## Phosphorylation-site dynamics after low- and high-dose X-rays in wild-type, Lig4-deficient and Ku80-deficient mouse embryonic stem cells (rows 1–158 of 949)

Mouse IB10 embryonic stem cells were SILAC-labelled, exposed to 0.1 Gy or 1 Gy of X-rays and harvested at several times afterwards. Phosphopeptides were enriched on titanium dioxide and measured against unirradiated cells of the same line. Besides wild-type cells, the study used lines lacking DNA ligase IV (Lig4) or Ku80 (Xrcc5), two core factors of non-homologous end joining, so DNA double-strand breaks persist longer in them. Autophosphorylation of the ATM kinase at S1987 and phosphorylation of its substrates, such as Mdc1 and Chk2, mark activation of the double-strand-break response. ATM is usually reported to be activated within seconds of irradiation, but in this study Atm S1987 autophosphorylation did not rise at 5 or 30 seconds after either dose.

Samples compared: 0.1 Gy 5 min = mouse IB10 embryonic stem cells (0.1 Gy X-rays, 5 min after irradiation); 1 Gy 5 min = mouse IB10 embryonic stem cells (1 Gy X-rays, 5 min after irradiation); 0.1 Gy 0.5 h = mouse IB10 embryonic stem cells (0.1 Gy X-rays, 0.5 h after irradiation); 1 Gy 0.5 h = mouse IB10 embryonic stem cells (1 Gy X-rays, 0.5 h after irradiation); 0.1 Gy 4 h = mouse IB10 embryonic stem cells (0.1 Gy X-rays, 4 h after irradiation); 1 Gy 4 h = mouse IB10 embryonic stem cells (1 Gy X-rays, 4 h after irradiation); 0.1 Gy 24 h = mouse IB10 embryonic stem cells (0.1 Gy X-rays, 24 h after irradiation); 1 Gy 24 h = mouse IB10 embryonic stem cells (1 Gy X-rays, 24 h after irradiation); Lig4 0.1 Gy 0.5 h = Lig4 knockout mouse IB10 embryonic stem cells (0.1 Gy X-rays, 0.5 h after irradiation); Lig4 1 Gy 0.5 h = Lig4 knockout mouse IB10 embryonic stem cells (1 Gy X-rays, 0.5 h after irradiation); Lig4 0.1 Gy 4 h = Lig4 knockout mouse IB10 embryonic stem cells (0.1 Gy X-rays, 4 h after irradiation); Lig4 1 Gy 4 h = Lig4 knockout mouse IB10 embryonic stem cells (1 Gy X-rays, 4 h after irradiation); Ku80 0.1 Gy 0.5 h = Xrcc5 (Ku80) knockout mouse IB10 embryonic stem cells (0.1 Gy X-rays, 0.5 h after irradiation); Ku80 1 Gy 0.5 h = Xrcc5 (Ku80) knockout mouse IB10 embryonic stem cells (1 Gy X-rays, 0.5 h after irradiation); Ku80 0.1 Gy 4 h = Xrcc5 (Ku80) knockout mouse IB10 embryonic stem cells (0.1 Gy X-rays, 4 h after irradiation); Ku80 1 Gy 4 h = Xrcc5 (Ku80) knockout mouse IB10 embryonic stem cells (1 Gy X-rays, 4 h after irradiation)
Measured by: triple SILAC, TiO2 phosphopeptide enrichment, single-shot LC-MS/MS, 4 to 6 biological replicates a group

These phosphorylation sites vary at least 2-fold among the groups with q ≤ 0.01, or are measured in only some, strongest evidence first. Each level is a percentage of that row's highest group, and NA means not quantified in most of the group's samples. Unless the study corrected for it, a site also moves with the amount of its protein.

gene,site,protein_id,protein,0.1 Gy 5 min,1 Gy 5 min,0.1 Gy 0.5 h,1 Gy 0.5 h,0.1 Gy 4 h,1 Gy 4 h,0.1 Gy 24 h,1 Gy 24 h,Lig4 0.1 Gy 0.5 h,Lig4 1 Gy 0.5 h,Lig4 0.1 Gy 4 h,Lig4 1 Gy 4 h,Ku80 0.1 Gy 0.5 h,Ku80 1 Gy 0.5 h,Ku80 0.1 Gy 4 h,Ku80 1 Gy 4 h
Dcaf6,S336,UID21262,DDB1- and CUL4-associated factor 6,NA,NA,61,100,NA,NA,<1,<1,NA,NA,NA,NA,NA,NA,NA,NA
Mdc1,S919,UID26082,Mediator of DNA damage checkpoint protein 1,21,51,14,64,18,33,14,19,30,100,25,99,26,91,35,79
Rps6ka6,S488,UID96776,Ribosomal protein S6 kinase,9,9,6,10,13,8,19,14,62,40,41,72,36,40,70,100
Chek2,S265,UID18440,Serine/threonine-protein kinase Chk2,NA,NA,16,100,NA,NA,NA,NA,8,44,10,40,8,47,17,43
Mcm6,S13,UID38061,DNA replication licensing factor MCM6,4,5,31,59,10,20,48,62,37,82,43,86,45,94,56,100
Asf1a,S175,UID82776,Histone chaperone ASF1A,43,48,50,24,16,27,100,88,21,19,27,15,12,9,17,8
Atm,S1987,UID12407,Serine-protein kinase ATM,22,34,40,100,36,75,26,32,35,79,31,71,35,72,39,62
Smarcad1,S79,UID2457,SWI/SNF-related matrix-associated actin-dependent regulator of chromatin subfamily A containing DEAD/H box 1,20,22,19,67,26,48,28,47,33,100,36,68,28,83,38,62
Asf1a,S166,UID82774,Histone chaperone ASF1A,NA,NA,46,23,13,24,100,74,20,19,26,14,12,11,16,8
Zc3h11a,S132,UID49502,Zinc finger CCCH domain-containing protein 11A,38,32,44,43,16,13,76,84,95,95,82,77,96,100,93,78
Mcm3,S738,UID38012,DNA replication licensing factor MCM3,NA,NA,NA,NA,24,55,18,21,32,100,32,86,35,85,34,60
Kdm3b,S557,UID85424,Lysine-specific demethylase 3B,NA,NA,NA,NA,NA,NA,100,69,12,9,16,7,8,8,12,6
Dbr1,S489,UID91934,Lariat debranching enzyme,65,73,50,39,30,40,100,93,46,39,43,30,45,42,26,21
Arid1a,S605,UID11814,AT-rich interactive domain-containing protein 1A,56,58,84,38,28,37,97,100,19,18,35,25,14,10,29,13
Tpr,S2149,UID28691,Nucleoprotein TPR,34,23,17,23,41,31,51,49,91,59,47,81,57,45,58,100
Topbp1,S505,UID50166,DNA topoisomerase 2-binding protein 1,NA,NA,6,28,NA,NA,NA,NA,26,100,14,66,21,84,13,41
Trp53,S309,UID34677,Cellular tumor antigen p53,46,28,39,47,61,90,41,56,54,58,62,100,55,64,76,88
Phax,T80,UID67174,Phosphorylated adapter RNA export protein,71,75,NA,NA,100,92,20,18,6,7,8,9,5,4,4,4
Mdc1,S176,UID96851,Mediator of DNA damage checkpoint protein 1,NA,NA,19,70,25,43,21,26,23,80,21,100,21,77,28,71
Clk1,S54,UID89530,Dual specificity protein kinase CLK1,NA,NA,NA,NA,NA,NA,3,7,NA,NA,NA,NA,NA,NA,82,100
Fgd1,S116,UID30311,"FYVE, RhoGEF and PH domain-containing protein 1",38,14,52,64,77,49,19,26,42,61,61,96,50,56,77,100
Smtnl2,S131,UID53075,Smoothelin-like protein 2,21,9,22,26,41,20,11,14,27,25,100,82,22,26,36,53
Tut1,S744,UID53534,Speckle targeted PIP5K1A-regulated poly(A) polymerase,37,35,40,70,33,61,25,31,27,58,32,100,33,70,42,98
Myh10,S1937,UID39133,Myosin-10,61,100,65,55,36,58,84,60,30,35,24,21,29,33,29,19
Fam160a2,S524,UID4568,FTS and Hook-interacting protein,37,18,48,63,100,45,36,47,92,86,NA,NA,NA,NA,NA,NA
Brca1,S1422,UID15641,Breast cancer type 1 susceptibility protein homolog,45,70,43,100,33,94,62,65,19,67,NA,NA,28,78,38,70
Kmt2b,S934,UID100082,Histone-lysine N-methyltransferase,74,93,82,67,42,61,100,61,33,35,30,20,41,35,27,19
Brca1,S1137,UID86364,Breast cancer type 1 susceptibility protein homolog,37,45,48,70,41,100,51,69,38,52,36,57,39,53,37,50
Rbmxl1,S246,UID53970,"RNA binding motif protein, X-linked-like-1",70,100,66,61,34,45,72,64,36,41,38,30,43,42,30,23
Mga,T1409,UID129304,MAX gene-associated protein,22,19,11,10,39,39,80,100,NA,NA,NA,NA,NA,NA,NA,NA
Smg9,S53,UID55372,Protein SMG9,84,100,55,56,36,60,67,59,38,33,NA,NA,NA,NA,37,22
Srsf10,S106,UID47027,Serine/arginine-rich splicing factor 10,63,100,NA,NA,36,56,76,61,33,38,41,33,41,34,26,21
Dnmt3l,S64,UID93025,DNA (cytosine-5)-methyltransferase 3-like,NA,NA,80,77,63,79,16,28,66,66,71,100,61,69,70,93
Ubxn7,S288,UID31932,UBX domain-containing protein 7,42,100,29,22,22,31,40,35,13,16,21,12,10,13,15,10
Mapk14,Y182,UID141080,Mitogen-activated protein kinase 14,44,20,25,38,62,41,69,49,78,64,63,100,71,58,75,93
Mdc1,S722,UID96807,Mediator of DNA damage checkpoint protein 1,NA,NA,11,81,NA,NA,NA,NA,22,100,16,73,13,82,20,68
Mapk14,T180,UID136130,Mitogen-activated protein kinase 14,44,20,25,38,62,41,69,49,78,64,63,100,71,58,75,93
Ndrg2,T330,UID136622,Protein NDRG2,41,25,45,53,62,32,37,36,75,72,60,85,67,67,99,100
Rab11fip1,S339,UID25623,Rab11 family-interacting protein 1,12,10,NA,NA,75,46,NA,NA,96,94,81,79,39,35,74,100
Trim28,S501,UID48848,Transcription intermediary factor 1-beta,56,56,100,58,47,61,72,82,20,26,42,29,19,19,31,25
Ulk1,S614,UID73608,Serine/threonine-protein kinase ULK1,42,36,29,32,54,44,88,63,61,62,55,65,59,43,73,100
Dbr1,S491,UID91935,Lariat debranching enzyme,66,61,54,41,32,43,100,100,48,44,46,32,38,39,30,20
Mdc1,S733,UID26095,Mediator of DNA damage checkpoint protein 1,49,75,46,97,48,69,38,43,57,98,54,100,54,92,65,92
Wtap,S256,UID22959,Pre-mRNA-splicing regulator WTAP,NA,NA,24,71,22,100,29,53,NA,NA,NA,NA,NA,NA,NA,NA
Rif1,S2144,UID49907,Telomere-associated protein RIF1,41,38,42,42,65,67,43,57,61,52,65,100,57,55,65,87
Brca1,S240,UID15640,Breast cancer type 1 susceptibility protein homolog,NA,NA,42,99,NA,NA,33,32,40,100,39,100,40,92,40,74
Cad,S1859,UID13904,CAD protein,85,95,64,58,49,52,100,60,55,53,47,36,52,50,46,40
Gtse1,T406,UID64353,G2 and S phase-expressed protein 1,41,36,35,28,56,65,35,48,45,38,56,87,54,41,69,100
Ndrg2,S332,UID110417,Protein NDRG2,41,26,44,54,76,32,36,38,74,66,55,68,70,77,96,100
Armc10,S43,UID11950,Armadillo repeat-containing protein 10,58,46,74,72,63,53,66,63,95,93,100,93,90,92,93,97
Ahdc1,T1502,UID129723,AT-hook DNA-binding motif-containing protein 1,28,24,41,44,57,41,35,53,100,57,59,80,57,52,65,84
Rnf20,S138,UID47866,E3 ubiquitin-protein ligase BRE1A,75,90,65,52,35,62,100,74,54,55,49,27,50,50,33,24
Mcm6,S704,UID38054,DNA replication licensing factor MCM6,37,46,30,85,NA,NA,27,33,28,75,25,74,32,100,35,72
Ptbp1,S431,UID46433,,21,13,77,47,58,38,27,41,59,61,60,55,54,57,88,100
Slc38a1,S52,UID124055,Sodium-coupled neutral amino acid transporter 1,34,21,100,60,76,60,49,42,30,29,27,24,32,35,31,25
Zbtb44,S159,UID75825,Zinc finger and BTB domain-containing protein 44,8,8,NA,NA,100,68,54,83,NA,NA,NA,NA,NA,NA,NA,NA
Arhgap11a,S655,UID81957,Rho GTPase-activating protein 11A,53,46,61,59,67,83,55,68,65,69,74,100,67,70,70,91
Ensa,S2,UID27492,Alpha-endosulfine,NA,NA,26,100,19,38,NA,NA,NA,NA,NA,NA,NA,NA,NA,NA
Safb,S623,UID90941,Scaffold attachment factor B1,92,100,57,48,42,76,82,69,30,32,40,32,31,29,36,23
Map1b,S1317,UID108073,Microtubule-associated protein 1B,98,100,80,87,83,57,71,61,65,74,56,34,64,61,52,35
Rbmxl1,S349,UID53974,"RNA binding motif protein, X-linked-like-1",70,80,61,50,51,100,89,69,36,38,35,26,45,43,28,24
Ticrr,S830,UID51620,Treslin,NA,NA,47,42,23,31,100,73,39,35,29,25,69,46,46,30
Map1b,S1334,UID108077,Microtubule-associated protein 1B,85,100,80,84,77,52,76,56,63,71,54,33,61,59,52,35
Trmt5,T487,UID69301,tRNA (guanine(37)-N1)-methyltransferase,NA,NA,17,100,12,53,NA,NA,NA,NA,NA,NA,NA,NA,NA,NA
Cdc23,S593,UID145231,Cell division cycle protein 23 homolog,NA,NA,10,9,17,9,10,11,NA,NA,NA,NA,100,8,9,6
Mllt4,S1780,UID9653,Afadin,49,51,24,27,31,30,57,43,60,49,55,47,57,54,57,100
UID91,S40,UID91,Small membrane A-kinase anchor protein,25,28,68,69,47,50,62,73,76,84,84,100,63,62,78,85
Pdcd11,S1468,UID44464,Protein RRP5 homolog,56,63,47,44,37,41,100,52,40,43,40,32,47,44,39,35
Bod1l,S637,UID86219,,48,61,30,28,26,30,100,66,31,30,28,24,34,31,25,24
Mycbp2,S2859,UID93862,E3 ubiquitin-protein ligase MYCBP2,73,100,54,54,34,55,82,64,42,47,40,31,46,43,28,29
Rbmxl2,S345,UID55331,,69,100,77,64,51,73,92,75,54,56,53,43,56,58,45,41
Slc4a7,S263,UID29094,Anion exchange protein,NA,NA,NA,NA,NA,NA,100,76,70,39,34,22,65,50,38,29
Hist1h1d,T18,UID64541,Histone H1.3,48,41,46,45,70,46,38,43,68,62,71,82,67,54,81,100
Rif1,S1387,UID49920,Telomere-associated protein RIF1,48,45,87,58,51,66,85,100,16,34,55,46,23,19,49,37
Ranbp10,S361,UID191430,Ran-binding protein 10,68,61,100,85,16,17,14,16,15,15,17,16,NA,NA,17,16
Anln,S656,UID81506,Actin-binding protein anillin,82,100,78,76,63,63,81,84,75,71,72,43,68,70,59,37
Uhrf1bp1,S1095,UID84532,,38,25,40,44,47,33,31,43,NA,NA,NA,NA,60,58,61,100
Mybbp1a,T1256,UID136472,Myb-binding protein 1A,34,29,32,34,62,44,23,30,61,43,56,52,59,43,66,100
Gga2,S414,UID102996,ADP-ribosylation factor-binding protein GGA2,30,24,22,26,42,26,42,35,100,63,58,63,59,50,53,77
Srrm2,S1209,UID122633,Serine/arginine repetitive matrix protein 2,43,55,45,96,43,65,53,60,36,89,38,61,41,100,44,72
Tpd52l2,S12,UID7776,Tumor protein D54,83,79,60,70,27,22,98,98,89,79,86,88,100,96,91,94
Dnajc2,S49,UID92887,DnaJ homolog subfamily C member 2,65,100,49,47,38,38,92,47,46,49,44,30,52,50,53,46
Ahdc1,S1498,UID80593,AT-hook DNA-binding motif-containing protein 1,29,24,41,44,58,42,35,53,NA,NA,59,80,55,51,65,100
Mdc1,S800,UID26101,Mediator of DNA damage checkpoint protein 1,NA,NA,NA,NA,NA,NA,NA,NA,14,100,NA,NA,6,39,NA,NA
Uhrf1bp1,S1098,UID84533,,41,27,43,48,51,36,34,47,NA,NA,NA,NA,66,64,67,100
Cep170,S1102,UID17925,Centrosomal protein of 170 kDa,86,86,71,73,26,30,100,85,NA,NA,NA,NA,NA,NA,94,93
Hspa4,S817,UID34542,Heat shock 70 kDa protein 4,NA,NA,NA,NA,31,48,31,38,36,77,32,67,38,100,37,76
Ampd2,S113,UID6220,AMP deaminase 2,43,17,72,76,100,53,41,49,NA,NA,NA,NA,NA,NA,NA,NA
Mcm6,S762,UID38051,DNA replication licensing factor MCM6,51,23,NA,NA,NA,NA,25,32,27,42,30,85,33,41,61,100
Ulk1,S477,UID73599,Serine/threonine-protein kinase ULK1,84,100,57,54,48,41,67,49,53,55,55,31,59,59,57,52
Slc38a1,S56,UID124056,Sodium-coupled neutral amino acid transporter 1,33,22,100,60,76,60,49,42,30,29,34,32,32,35,30,25
Pak2,S152,UID114624,Serine/threonine-protein kinase PAK 2,34,27,29,31,45,46,43,40,47,48,68,100,54,49,71,86
Thrap3,S379,UID28596,Thyroid hormone receptor-associated protein 3,77,98,77,69,56,96,100,85,52,53,56,49,53,54,49,44
Eif5b,S183,UID98005,Eukaryotic translation initiation factor 5B,56,36,50,59,81,79,61,62,73,71,NA,NA,64,69,90,100
Tns3,S769,UID48058,Tensin-3,43,38,37,45,43,32,42,32,90,61,55,68,67,72,69,100
Bod1l,S632,UID86217,,52,66,33,31,36,45,100,69,32,32,30,26,38,36,26,26
Rmdn3,S46,UID40452,Regulator of microtubule dynamics protein 3,58,46,78,64,70,59,72,73,85,87,92,85,88,92,90,100
Dnajc2,T48,UID132520,DnaJ homolog subfamily C member 2,80,100,NA,NA,NA,NA,96,53,48,54,53,23,56,57,48,43
Tom1,S208,UID112450,Target of Myb protein 1,75,67,100,90,90,43,73,73,NA,NA,93,28,76,89,71,43
Tom1,T211,UID137112,Target of Myb protein 1,75,67,100,90,90,44,73,73,NA,NA,93,28,76,89,71,43
Marcksl1,S101,UID108467,MARCKS-related protein,56,22,NA,NA,NA,NA,29,36,46,45,80,98,74,100,50,67
Usp10,S224,UID113590,Ubiquitin carboxyl-terminal hydrolase 10,33,30,37,37,56,39,41,45,76,43,100,71,56,52,56,69
Ahctf1,S1218,UID80519,Protein ELYS,50,37,38,43,64,55,81,69,62,52,53,64,64,46,75,100
Gigyf2,S30,UID101854,PERQ amino acid-rich with GYF domain-containing protein 2,43,35,30,34,48,46,35,40,67,51,61,75,63,53,70,100
Rhbdf2,S298,UID121533,Inactive rhomboid protein 2,65,54,66,47,67,82,100,93,46,43,47,62,56,47,60,67
Akap1,S103,UID10100,"A-kinase anchor protein 1, mitochondrial",44,34,66,62,75,50,37,42,77,80,78,96,78,86,87,100
Anln,S653,UID81505,Actin-binding protein anillin,82,100,78,76,63,63,83,84,74,74,72,42,68,70,59,37
Rprd1a,S156,UID53781,Regulation of nuclear pre-mRNA domain-containing protein 1A,100,88,89,89,89,87,10,12,97,97,93,97,52,42,29,28
Daxx,T486,UID61583,Death domain-associated protein 6,78,86,82,57,100,82,86,99,88,43,80,63,84,48,86,78
Zbtb21,T431,UID133151,,NA,NA,50,52,33,31,22,33,100,28,NA,NA,43,50,NA,NA
F11r,S285,UID98961,Junctional adhesion molecule A,60,16,24,26,35,40,23,32,56,45,52,91,76,100,72,94
UID129752,T198,UID129752,Ashwin,NA,NA,NA,NA,NA,NA,39,53,60,60,82,82,64,72,71,100
Taf1,S1799,UID121454,Transcription initiation factor TFIID subunit 1,35,39,31,55,39,23,20,21,65,62,NA,NA,79,100,NA,NA
Matr3,S206,UID37898,Matrin-3,NA,NA,NA,NA,NA,NA,100,70,46,43,42,27,31,32,40,28
Dhx9,S324,UID707,ATP-dependent RNA helicase A,NA,NA,18,43,NA,NA,32,60,36,77,43,73,34,74,50,100
Ndrg2,S338,UID110419,Protein NDRG2,65,28,77,73,100,62,43,50,NA,NA,NA,NA,NA,NA,NA,NA
Fam207a,S76,UID100518,Protein FAM207A,91,100,84,81,65,75,88,72,48,58,62,41,56,62,51,44
Tjp2,S988,UID56460,Tight junction protein ZO-2,68,72,80,85,100,71,39,46,14,14,66,79,NA,NA,64,51
Bnip2,S114,UID15458,BCL2/adenovirus E1B 19 kDa protein-interacting protein 2,NA,NA,NA,NA,NA,NA,31,36,86,70,80,86,94,70,80,100
Pikfyve,S299,UID20794,1-phosphatidylinositol 3-phosphate 5-kinase,43,40,42,37,61,48,25,38,56,52,57,73,53,47,75,100
Clcc1,S429,UID76981,Chloride channel CLIC-like protein 1,51,34,42,35,88,65,100,91,69,67,72,80,65,47,73,85
Nbr1,S657,UID35527,Next to BRCA1 gene 1 protein,87,100,77,67,60,83,79,82,61,58,49,41,52,59,45,49
Smarca4,S613,UID74126,Transcription activator BRG1,96,100,52,50,39,50,74,59,58,47,33,39,43,35,33,21
Tpd52l2,S180,UID7784,Tumor protein D54,27,10,44,48,100,30,20,24,23,37,70,75,41,41,51,61
Trp53bp1,S571,UID7715,Tumor suppressor p53-binding protein 1,NA,NA,44,100,NA,NA,28,35,54,86,NA,NA,51,81,41,61
Ppp1r13l,S73,UID116529,RelA-associated inhibitor,NA,NA,NA,NA,NA,NA,73,100,60,82,79,21,74,65,57,38
Pkp4,S220,UID45252,Plakophilin-4,100,93,NA,NA,15,14,13,15,18,19,19,19,15,18,16,18
Mdm2,S134,UID38140,E3 ubiquitin-protein ligase Mdm2,NA,NA,39,31,32,96,37,56,43,45,59,100,54,41,61,77
Dgcr14,S395,UID92464,Protein DGCR14,65,75,78,59,52,69,100,78,45,46,44,25,42,39,40,36
Chd4,S511,UID89085,Chromodomain-helicase-DNA-binding protein 4,NA,NA,NA,NA,NA,NA,NA,NA,NA,NA,NA,NA,100,7,NA,NA
Tfeb,S121,UID118138,Transcription factor EB,48,39,42,48,50,46,51,45,61,58,66,71,65,64,88,100
Topbp1,S862,UID120875,DNA topoisomerase 2-binding protein 1,81,77,100,81,90,57,92,99,65,69,69,28,63,75,54,39
Atf2,T53,UID130276,Cyclic AMP-dependent transcription factor ATF-2,52,38,34,35,50,59,100,88,35,55,37,46,41,35,42,37
Taf1,S1802,UID121455,Transcription initiation factor TFIID subunit 1,37,38,31,55,39,39,20,21,65,62,NA,NA,79,100,NA,NA
Eif4g1,S1182,UID23394,Eukaryotic translation initiation factor 4 gamma 1,79,87,66,76,36,46,100,73,52,59,52,36,51,52,53,41
Atf2,T51,UID130275,Cyclic AMP-dependent transcription factor ATF-2,52,38,34,35,50,59,100,88,35,55,37,46,41,35,44,37
Pola2,T156,UID208015,DNA polymerase alpha subunit B,37,34,47,40,71,61,32,52,60,61,NA,NA,NA,NA,68,100
Eras,S7,UID27824,,36,41,69,71,100,72,42,39,62,53,56,39,57,68,66,68
Utf1,S12,UID120060,Undifferentiated embryonic cell transcription factor 1,83,100,89,94,82,84,86,96,80,87,76,39,75,77,69,46
Rif1,S1043,UID49884,Telomere-associated protein RIF1,73,79,NA,NA,65,71,NA,NA,68,36,100,62,19,13,79,49
Pum1,S709,UID25242,Pumilio homolog 1,54,46,29,34,72,60,59,65,72,71,72,88,84,83,85,100
Eif4ebp2,S65,UID97923,Eukaryotic translation initiation factor 4E-binding protein 2,NA,NA,24,21,NA,NA,100,34,17,20,15,9,23,23,17,11
Zfp318,S167,UID12960,,NA,NA,NA,NA,NA,NA,7,8,10,17,100,25,8,8,8,6
Klf12,S202,UID36160,Krueppel-like factor 12,11,15,10,10,8,12,19,13,12,16,100,62,NA,NA,NA,NA
Eda2r,S268,UID97575,Tumor necrosis factor receptor superfamily member 27,36,29,59,50,57,42,45,53,NA,NA,51,71,45,40,62,100
Grb10,S387,UID103712,Growth factor receptor-bound protein 10,77,100,39,51,35,48,64,56,57,59,50,60,58,59,59,57
Zfp57,T386,UID68757,Zinc finger protein 57,45,61,36,41,28,33,100,62,NA,NA,NA,NA,37,93,NA,NA
Elmsan1,S988,UID24606,,NA,NA,NA,NA,NA,NA,100,71,33,30,30,32,29,23,35,35
Rps6,S236,UID113979,40S ribosomal protein S6,24,27,18,13,19,14,100,31,19,18,17,12,23,25,24,24
Tpd52,S198,UID20815,Tumor protein D52,20,9,32,30,46,14,8,13,15,19,45,100,19,24,29,34
Usp7,S10,UID94605,Ubiquitin carboxyl-terminal hydrolase,53,43,61,62,76,63,64,65,83,76,81,100,70,74,85,98
Smtnl2,S250,UID53082,Smoothelin-like protein 2,25,20,NA,NA,100,72,26,21,26,24,NA,NA,NA,NA,29,35
Mlf2,S237,UID38592,Myeloid leukemia factor 2,51,43,54,54,68,57,42,52,60,57,63,80,64,60,89,100
Hn1l,T76,UID64577,Hematological and neurological expressed 1-like protein,71,100,71,71,90,62,67,74,87,68,54,24,72,76,53,39
Rif1,S2125,UID120569,Telomere-associated protein RIF1,42,42,48,44,63,66,NA,NA,71,64,64,100,63,53,71,96
Hist1h1e,T18,UID64544,Histone H1.4,66,53,62,61,86,58,48,56,94,64,90,98,81,67,90,100
U2af1,S61,UID55304,Splicing factor U2AF 35 kDa subunit,28,100,NA,NA,NA,NA,20,18,NA,NA,NA,NA,NA,NA,NA,NA
Rybp,S130,UID123492,RING1 and YY1-binding protein,57,100,83,62,NA,NA,63,41,12,20,NA,NA,NA,NA,NA,NA

Classic ATM-pathway sites, including Atm S1987, Chek2 S265, Mdc1 S176 and S919, Topbp1 S505 and Mcm3 S738, are higher after 1 Gy than after 0.1 Gy. After 1 Gy, Mdc1 S919 in the Lig4 and Ku80 knockouts stays near its maximum at 4 h rather than falling back as in wild-type cells. Each value is a ratio to unirradiated cells of the same line, and the knockouts are separate cell lines, so cross-line differences in level should be read with caution.